## Phosphorylation sites in human BE(2)-C neuroblastoma cells after 24 h of MitoQ, DPI, vincristine and their combinations

Phosphopeptides were enriched on titanium dioxide from BE(2)-C cells, a MYCN-amplified human neuroblastoma line. The cells had been treated for 24 h with vehicle, with an IC50 dose of MitoQ, DPI or vincristine, or with drug combinations at a fraction of each IC50. MitoQ is a mitochondria-targeted antioxidant, and DPI inhibits flavoenzymes and mitochondrial complex I. Vincristine depolymerizes microtubules and holds cells in mitosis, where CDK1 and other mitotic kinases are highly active.

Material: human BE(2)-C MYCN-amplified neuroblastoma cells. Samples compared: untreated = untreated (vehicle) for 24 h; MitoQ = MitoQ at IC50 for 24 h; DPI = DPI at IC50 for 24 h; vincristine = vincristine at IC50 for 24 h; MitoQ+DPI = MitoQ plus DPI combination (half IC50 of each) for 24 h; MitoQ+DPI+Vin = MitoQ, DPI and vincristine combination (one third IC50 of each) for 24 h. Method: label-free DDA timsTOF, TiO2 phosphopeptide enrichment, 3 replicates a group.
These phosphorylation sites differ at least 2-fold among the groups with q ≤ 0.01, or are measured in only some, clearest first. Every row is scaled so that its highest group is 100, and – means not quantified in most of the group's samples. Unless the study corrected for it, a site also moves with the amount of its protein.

gene	site	accession	protein_name	untreated	MitoQ	DPI	vincristine	MitoQ+DPI	MitoQ+DPI+Vin
HMGA1	T53	P17096	High mobility group protein HMG-I/HMG-Y	20	6	7	100	5	18
SUB1	S17	P53999	Activated RNA polymerase II transcriptional coactivator p15	–	100	–	3	–	–
NPM1	S260	P06748	Nucleophosmin	18	42	7	100	9	41
H1-3	S2	P16402	Histone H1.3	2	100	–	6	7	6
STMN1	S25	P16949	Stathmin	25	8	13	100	20	46
CBX3	S176	Q13185	Chromobox protein homolog 3	7	100	12	41	20	15
STMN1	S63	P16949	Stathmin	34	10	16	100	11	26
NPM1	S254	P06748	Nucleophosmin	33	9	14	100	13	57
NONO	T450	Q15233	Non-POU domain-containing octamer-binding protein	29	4	17	100	14	35
LMNB1	T20	P20700	Lamin-B1	16	8	9	100	10	21
YY1	T348	P25490	Transcriptional repressor protein YY1	21	–	3	100	–	17
HMGA1	S44	P17096	High mobility group protein HMG-I/HMG-Y	9	100	7	36	11	15
KPNA2	S62	P52292	Importin subunit alpha-1	12	10	13	100	9	21
NCL	T121	P19338	Nucleolin	33	9	8	100	9	28
TK1	S231	P04183	Thymidine kinase, cytosolic	24	–	9	100	–	40
NCL	T113	P19338	Nucleolin	35	9	9	100	8	29
HMGA1	S36	P17096	High mobility group protein HMG-I/HMG-Y	12	14	5	100	4	15
LMNB1	S23	P20700	Lamin-B1	16	13	14	100	8	32
H1-5	S2	P16401	Histone H1.5	12	100	5	29	38	5
TOP1	S2	P11387	DNA topoisomerase 1	19	100	10	90	9	–
EIF3E	S399	P60228	Eukaryotic translation initiation factor 3 subunit E	8	–	–	100	–	37
MAP1B	T3	P46821	Microtubule-associated protein 1B	10	34	15	100	18	27
GIGYF2	S30	Q6Y7W6	GRB10-interacting GYF protein 2	27	2	–	100	21	31
HNRNPA2B1	S259	P22626	Heterogeneous nuclear ribonucleoproteins A2/B1	48	14	31	100	23	41
MKI67	S1815	P46013	Proliferation marker protein Ki-67	30	–	8	100	–	–
H1-2	S2	P16403	Histone H1.2	9	100	8	14	19	15
RTF1	S697	Q92541	RNA polymerase-associated protein RTF1 homolog	26	–	12	100	–	31
H1-4	S2	P10412	Histone H1.4	11	100	12	19	21	14
UNG	S23	P13051	Uracil-DNA glycosylase	100	17	97	52	76	53
TTLL12	T20	Q14166	Tubulin--tyrosine ligase-like protein 12	5	–	–	100	–	–
TOP1	S10	P11387	DNA topoisomerase 1	28	78	22	100	15	21
DDX21	S71	Q9NR30	Nucleolar RNA helicase 2	100	17	21	95	15	25
H1-2	T4	P16403	Histone H1.2	–	100	8	11	17	11
LMNB2	T34	Q03252	Lamin-B2	14	–	–	100	–	21
PEX19	S54	P40855	Peroxisomal biogenesis factor 19	17	–	14	100	–	28
MKI67	S713	P46013	Proliferation marker protein Ki-67	–	–	10	100	–	–
LMNB2	S407	Q03252	Lamin-B2	34	19	26	100	25	43
LMNB2	S405	Q03252	Lamin-B2	37	19	29	100	26	43
TERF2IP	S154	Q9NYB0	Telomeric repeat-binding factor 2-interacting protein 1	12	17	41	100	–	19
HMGA1	S49	P17096	High mobility group protein HMG-I/HMG-Y	45	19	12	100	12	12
SRRM2	S2067	Q9UQ35	Serine/arginine repetitive matrix protein 2	11	100	19	32	21	14
MKI67	S2223	P46013	Proliferation marker protein Ki-67	12	–	–	100	–	–
RPLP2	S16	P05387	Large ribosomal subunit protein P2	16	35	10	100	14	44
RMDN3	S44	Q96TC7	Regulator of microtubule dynamics protein 3	22	100	47	31	68	66
KHSRP	S480	Q92945	Far upstream element-binding protein 2	23	30	30	100	30	57
PABIR1	S37	Q96E09	PPP2R1A-PPP2R2A-interacting phosphatase regulator 1	85	74	16	–	100	–
RPS6	S236	P62753	Small ribosomal subunit protein eS6	100	44	12	54	54	60
RPLP2	S105	P05387	Large ribosomal subunit protein P2	26	100	12	36	34	41
DBN1	S312	Q16643	Drebrin	29	11	14	100	11	20
HSPA9	S29	P38646	Stress-70 protein, mitochondrial	–	100	–	–	9	–
NUP133	S50	Q8WUM0	Nuclear pore complex protein Nup133	10	–	–	100	–	–
NHSL2	S195	Q5HYW2	NHS-like protein 2	67	18	83	–	100	56
TMPO	S351	P42166	Lamina-associated polypeptide 2, isoform alpha	47	26	29	100	25	37
NPM1	S243	P06748	Nucleophosmin	22	32	24	100	–	53
ZNF428	S99	Q96B54	Zinc finger protein 428	20	–	25	100	24	58
PCBP1	S264	Q15365	Poly(rC)-binding protein 1	52	9	28	100	18	65
LMNB2	S37	Q03252	Lamin-B2	17	–	–	100	–	26
NCL	T105	P19338	Nucleolin	44	–	12	100	–	29
STIM1	S257	Q13586	Stromal interaction molecule 1	–	87	100	–	69	27
SCAMP2	S319	O15127	Secretory carrier-associated membrane protein 2	27	100	77	26	77	53
PRRC2B	S480	Q5JSZ5	Protein PRRC2B	100	21	51	38	67	63
RMDN3	S46	Q96TC7	Regulator of microtubule dynamics protein 3	20	100	45	32	63	60
SNRPA1	S178	P09661	U2 small nuclear ribonucleoprotein A'	21	–	–	100	–	–
GLCCI1	S105	Q86VQ1	Glucocorticoid-induced transcript 1 protein	66	21	100	69	67	60
MARCKSL1	S36	P49006	MARCKS-related protein	45	35	100	26	57	21
ADNP	S709	Q9H2P0	Activity-dependent neuroprotector homeobox protein	41	21	29	100	28	26
SCRIB	S1140	Q14160	Protein scribble homolog	23	29	27	100	–	61
TMPO	S354	P42166	Lamina-associated polypeptide 2, isoform alpha	25	100	17	30	–	–
CCDC86	S91	Q9H6F5	Coiled-coil domain-containing protein 86	83	44	100	29	85	15
AKAP12	S1395	Q02952	A-kinase anchor protein 12	25	–	24	100	–	25
STK10	S438	O94804	Serine/threonine-protein kinase 10	100	31	95	55	97	86
STUB1	S23	Q9UNE7	E3 ubiquitin-protein ligase CHIP	24	38	29	100	16	57
SRRM1	S260	Q8IYB3	Serine/arginine repetitive matrix protein 1	62	58	100	68	33	16
ZC2HC1A	S292	Q96GY0	Zinc finger C2HC domain-containing protein 1A	39	19	26	100	19	–
H1-4	T18	P10412	Histone H1.4	50	30	20	100	22	24
TMPO	S222	P42167	Lamina-associated polypeptide 2, isoforms beta/gamma	43	20	–	100	–	–
MKI67	T2231	P46013	Proliferation marker protein Ki-67	17	–	–	100	–	–
RBM4	S86	Q9BWF3	RNA-binding protein 4	29	42	37	100	41	65
RBM25	S683	P49756	RNA-binding protein 25	44	–	16	100	–	31
NUCKS1	T177	Q9H1E3	Nuclear ubiquitous casein and cyclin-dependent kinase substrate 1	30	20	14	100	49	32
SRRM2	S2071	Q9UQ35	Serine/arginine repetitive matrix protein 2	–	100	24	32	28	19
EFHD2	S74	Q96C19	EF-hand domain-containing protein D2	59	21	36	100	25	50
USP15	S242	Q9Y4E8	Ubiquitin carboxyl-terminal hydrolase 15	46	–	24	100	–	31
MAP1B	S2211	P46821	Microtubule-associated protein 1B	85	100	57	23	87	85
VPS26B	S304	Q4G0F5	Vacuolar protein sorting-associated protein 26B	–	61	100	24	57	–
DPYSL5	T509	Q9BPU6	Dihydropyrimidinase-related protein 5	32	–	19	100	–	25
YTHDF1	S350	Q9BYJ9	YTH domain-containing family protein 1	–	–	19	100	–	–
RPS6	S235	P62753	Small ribosomal subunit protein eS6	100	34	24	68	49	79
NUCKS1	T179	Q9H1E3	Nuclear ubiquitous casein and cyclin-dependent kinase substrate 1	56	26	38	100	31	42
SRRM2	S440	Q9UQ35	Serine/arginine repetitive matrix protein 2	21	100	22	18	–	–
ZC3H11A	S132	O75152	Zinc finger CCCH domain-containing protein 11A	35	31	33	100	36	53
NUP133	S45	Q8WUM0	Nuclear pore complex protein Nup133	17	–	–	100	–	–
GTPBP1	S580	O00178	GTP-binding protein 1	47	31	33	100	37	55
MCM4	S120	P33991	DNA replication licensing factor MCM4	75	–	39	100	36	41
VIM	S459	P08670	Vimentin	–	–	20	100	–	–
XRCC1	S226	P18887	DNA repair protein XRCC1	43	–	18	100	31	39
CENPF	S3054	P49454	Centromere protein F	41	–	25	100	–	–
DPYSL5	T514	Q9BPU6	Dihydropyrimidinase-related protein 5	27	–	–	100	–	25
CFL1	S3	P23528	Cofilin-1	44	100	24	88	78	92
AKAP1	S592	Q92667	A-kinase anchor protein 1, mitochondrial	24	54	100	–	57	–
MATR3	S79	P43243	Matrin-3	20	100	86	–	68	–
HMGA1	S9	P17096	High mobility group protein HMG-I/HMG-Y	–	100	–	23	–	–
MSL1	S205	Q68DK7	Male-specific lethal 1 homolog	66	24	100	98	–	–
KHSRP	S181	Q92945	Far upstream element-binding protein 2	25	75	48	100	61	79
CRTC2	S613	Q53ET0	CREB-regulated transcription coactivator 2	–	82	100	–	65	26
ITPK1	S396	Q13572	Inositol-tetrakisphosphate 1-kinase	22	–	–	100	–	–
TRAPPC12	S184	Q8WVT3	Trafficking protein particle complex subunit 12	26	78	100	–	63	68
MCM3AP	S527	O60318	Germinal-center associated nuclear protein	25	100	35	21	46	28
DSTN	S3	P60981	Destrin	45	100	30	95	78	89
SRRM2	T2069	Q9UQ35	Serine/arginine repetitive matrix protein 2	–	100	22	43	35	–
STMN2	S62	Q93045	Stathmin-2	24	–	–	100	–	63
THRAP3	S575	Q9Y2W1	Thyroid hormone receptor-associated protein 3	27	100	33	60	77	86
TK1	S13	P04183	Thymidine kinase, cytosolic	82	–	49	100	32	51
IARS1	S1047	P41252	Isoleucine--tRNA ligase, cytoplasmic	24	41	33	100	–	61
BRAT1	S742	Q6PJG6	Integrator complex assembly factor BRAT1	43	25	31	100	–	–
DTL	S485	Q9NZJ0	Denticleless protein homolog	100	–	22	37	–	–
WDR43	S431	Q15061	WD repeat-containing protein 43	31	–	–	100	–	28
HSPB1	S78	P04792	Heat shock protein beta-1	45	34	24	43	78	100
ARID2	S689	Q68CP9	AT-rich interactive domain-containing protein 2	44	24	54	100	33	63
FUBP3	S569	Q96I24	Far upstream element-binding protein 3	29	100	31	40	59	47
SDC2	S187	P34741	Syndecan-2	100	30	79	57	27	–
RCOR2	S63	Q8IZ40	REST corepressor 2	95	24	100	86	34	33
HNRNPA2B1	S344	P22626	Heterogeneous nuclear ribonucleoproteins A2/B1	37	27	39	100	39	42
PCBP1	S262	Q15365	Poly(rC)-binding protein 1	58	23	37	100	34	66
PCBP1	S173	Q15365	Poly(rC)-binding protein 1	67	28	49	83	74	100
YWHAQ	S230	P27348	14-3-3 protein theta	36	24	33	100	69	52
STMN1	S16	P16949	Stathmin	54	30	36	100	60	72
LMNB2	S422	Q03252	Lamin-B2	36	23	31	100	–	–
MVD	S96	P53602	Diphosphomevalonate decarboxylase	31	42	100	35	46	43
GTF2F1	S433	P35269	General transcription factor IIF subunit 1	62	35	55	100	–	34
FUBP1	S630	Q96AE4	Far upstream element-binding protein 1	68	36	57	80	93	100
SLC16A1	S483	P53985	Monocarboxylate transporter 1	69	40	44	100	29	95
EIF4A3	S12	P38919	Eukaryotic initiation factor 4A-III	39	33	23	100	23	41
HNRNPA2B1	Y336	P22626	Heterogeneous nuclear ribonucleoproteins A2/B1	31	–	38	100	–	44
SSB	S92	P05455	Lupus La protein	34	100	32	96	–	68
NEFM	S633	P07197	Neurofilament medium polypeptide	54	100	62	40	55	28
ADNP	S98	Q9H2P0	Activity-dependent neuroprotector homeobox protein	81	38	59	100	42	48
SRSF1	S199	Q07955	Serine/arginine-rich splicing factor 1	33	100	56	51	52	39
TUBA1B	S48	P68363	Tubulin alpha-1B chain	33	–	44	100	34	57
SLC16A1	S498	P53985	Monocarboxylate transporter 1	43	50	39	86	44	100
KIF26B	S1771	Q2KJY2	Kinesin-like protein KIF26B	54	32	100	42	59	52
SLC38A1	S52	Q9H2H9	Sodium-coupled neutral amino acid symporter 1	65	100	49	37	50	34
PHOX2B	S75	Q99453	Paired mesoderm homeobox protein 2B	33	42	30	100	–	–
DIS3L2	S31	Q8IYB7	DIS3-like exonuclease 2	31	–	–	100	–	–
CDC26	S42	Q8NHZ8	Anaphase-promoting complex subunit CDC26	63	27	53	36	100	72
GATAD2B	S486	Q8WXI9	Transcriptional repressor p66-beta	45	33	53	100	39	41
ID2	S14	Q02363	DNA-binding protein inhibitor ID-2	100	28	49	90	54	48
MAPT	S673	P10636	Microtubule-associated protein tau	37	78	100	47	87	71
ZNF3	T223	P17036	Zinc finger protein 3	29	–	–	100	–	–
RPS3	T220	P23396	Small ribosomal subunit protein uS3	60	58	82	100	29	37
SLC16A1	S467	P53985	Monocarboxylate transporter 1	100	47	40	35	30	29
ARPC5L	S64	Q9BPX5	Actin-related protein 2/3 complex subunit 5-like protein	29	–	38	100	–	–
VDAC1	S104	P21796	Non-selective voltage-gated ion channel VDAC1	36	61	51	100	36	48
MAP1B	S25	P46821	Microtubule-associated protein 1B	36	65	44	100	53	77
PCNP	S147	Q8WW12	PEST proteolytic signal-containing nuclear protein	100	90	81	57	33	50
MCM4	S105 and/or T110	P33991	DNA replication licensing factor MCM4	–	–	–	100	–	35
IRF2BPL	S69	Q9H1B7	Probable E3 ubiquitin-protein ligase IRF2BPL	45	32	49	100	49	51
RB1	T821	P06400	Retinoblastoma-associated protein	100	35	72	68	41	39
RB1	T826	P06400	Retinoblastoma-associated protein	100	40	61	76	34	36
NUCKS1	S181	Q9H1E3	Nuclear ubiquitous casein and cyclin-dependent kinase substrate 1	83	37	54	100	45	53
ZC3HC1	T28	Q86WB0	Zinc finger C3HC-type protein 1	66	–	37	100	–	–
NUDT10	S148	Q8NFP7	Diphosphoinositol polyphosphate phosphohydrolase 3-alpha	40	100	48	77	60	99
ANP32A	T15	P39687	Acidic leucine-rich nuclear phosphoprotein 32 family member A	35	100	50	100	73	79
MYCN	S156	P04198	N-myc proto-oncogene protein	77	37	100	78	85	86
MEPCE	S69	Q7L2J0	7SK snRNA methylphosphate capping enzyme	95	–	38	–	100	39
CBX8	S256	Q9HC52	Chromobox protein homolog 8	57	39	53	46	71	100
CKAP4	S17	Q07065	Cytoskeleton-associated protein 4	34	–	–	100	–	–
SCAF1	S548	Q9H7N4	Splicing factor, arginine/serine-rich 19	76	38	100	97	58	39
NKAP	S9	Q8N5F7	NF-kappa-B-activating protein	51	100	55	39	61	53
MKI67	S2528	P46013	Proliferation marker protein Ki-67	37	–	–	100	–	–
NHSL2	S1214	Q5HYW2	NHS-like protein 2	50	100	71	41	94	91
DAP	S2	P51397	Death-associated protein 1	89	37	41	76	77	100
MKI67	T716	P46013	Proliferation marker protein Ki-67	–	–	36	100	–	–
FUBP1	T629	Q96AE4	Far upstream element-binding protein 1	73	38	54	76	96	100
CCDC86	S102	Q9H6F5	Coiled-coil domain-containing protein 86	38	67	100	45	86	50
GPRIN1	S73	Q7Z2K8	G protein-regulated inducer of neurite outgrowth 1	58	–	38	100	–	–
ARMCX3	S110	Q9UH62	Armadillo repeat-containing X-linked protein 3	45	60	47	100	46	81
UNK	S385	Q9C0B0	RING finger protein unkempt homolog	39	100	77	54	98	80
EMD	S171	P50402	Emerin	49	40	51	100	54	72
CDC42EP4	S118	Q9H3Q1	Cdc42 effector protein 4	100	66	61	43	67	71
GPKOW	S42	Q92917	G-patch domain and KOW motifs-containing protein	–	–	39	100	–	–
SRSF6	S301	Q13247	Serine/arginine-rich splicing factor 6	47	100	57	71	37	–
YTHDF1	S348	Q9BYJ9	YTH domain-containing family protein 1	37	–	–	100	–	–
DHCR7	S14	Q9UBM7	7-dehydrocholesterol reductase	–	59	100	37	80	65
DDX39A	S183	O00148	ATP-dependent RNA helicase DDX39A	–	100	–	41	–	37
NUP88	S49	Q99567	Nuclear pore complex protein Nup88	38	67	54	100	–	98
PROX1	S291	Q92786	Prospero homeobox protein 1	–	100	–	39	63	–
SPINDOC	S308	Q9BUA3	Spindlin interactor and repressor of chromatin-binding protein	72	42	100	70	–	44
NPY2R	S374	P49146	Neuropeptide Y receptor type 2	90	52	50	100	44	75
CBL	Y674	P22681	E3 ubiquitin-protein ligase CBL	–	–	100	–	39	–
ATXN7L3B	S92	Q96GX2	Ataxin-7-like protein 3B	54	41	55	100	64	95
TTC28	S2224	Q96AY4	Tetratricopeptide repeat protein 28	80	61	100	41	46	43
PROX1	S511	Q92786	Prospero homeobox protein 1	61	100	84	75	59	41
ZNF318	S2189	Q5VUA4	Zinc finger protein 318	83	–	94	100	45	–
THRAP3	S253	Q9Y2W1	Thyroid hormone receptor-associated protein 3	62	45	48	100	52	63
ANP32A	S17	P39687	Acidic leucine-rich nuclear phosphoprotein 32 family member A	42	100	45	56	66	88
RNPEP	S3	Q9H4A4	Aminopeptidase B	50	50	75	100	45	46
SRRM2	S1675	Q9UQ35	Serine/arginine repetitive matrix protein 2	74	–	46	44	92	100
RAD18	S99	Q9NS91	E3 ubiquitin-protein ligase RAD18	100	–	50	43	–	–
PCBP1	S190	Q15365	Poly(rC)-binding protein 1	61	74	43	93	73	100
MAPK8IP3	S1191	Q9UPT6	C-Jun-amino-terminal kinase-interacting protein 3	77	44	65	100	69	92
SRRM2	S783	Q9UQ35	Serine/arginine repetitive matrix protein 2	–	82	47	100	75	54
ARHGEF12	S637	Q9NZN5	Rho guanine nucleotide exchange factor 12	100	46	80	98	49	51
FKBP3	S152	Q00688	Peptidyl-prolyl cis-trans isomerase FKBP3	45	–	–	100	–	–
PRICKLE1	S681	Q96MT3	Prickle-like protein 1	88	49	84	100	78	100

Many sites that peak with vincristine lie on proteins heavily phosphorylated in mitosis. These include stathmin S25 and S63, lamin B1 T20 and S23, nucleolin T113 and T121, nucleophosmin S254 and S260, and HMGA1 T53, which fits arrest in M phase. Phosphorylation at S2 of several linker histone H1 variants peaks with MitoQ instead.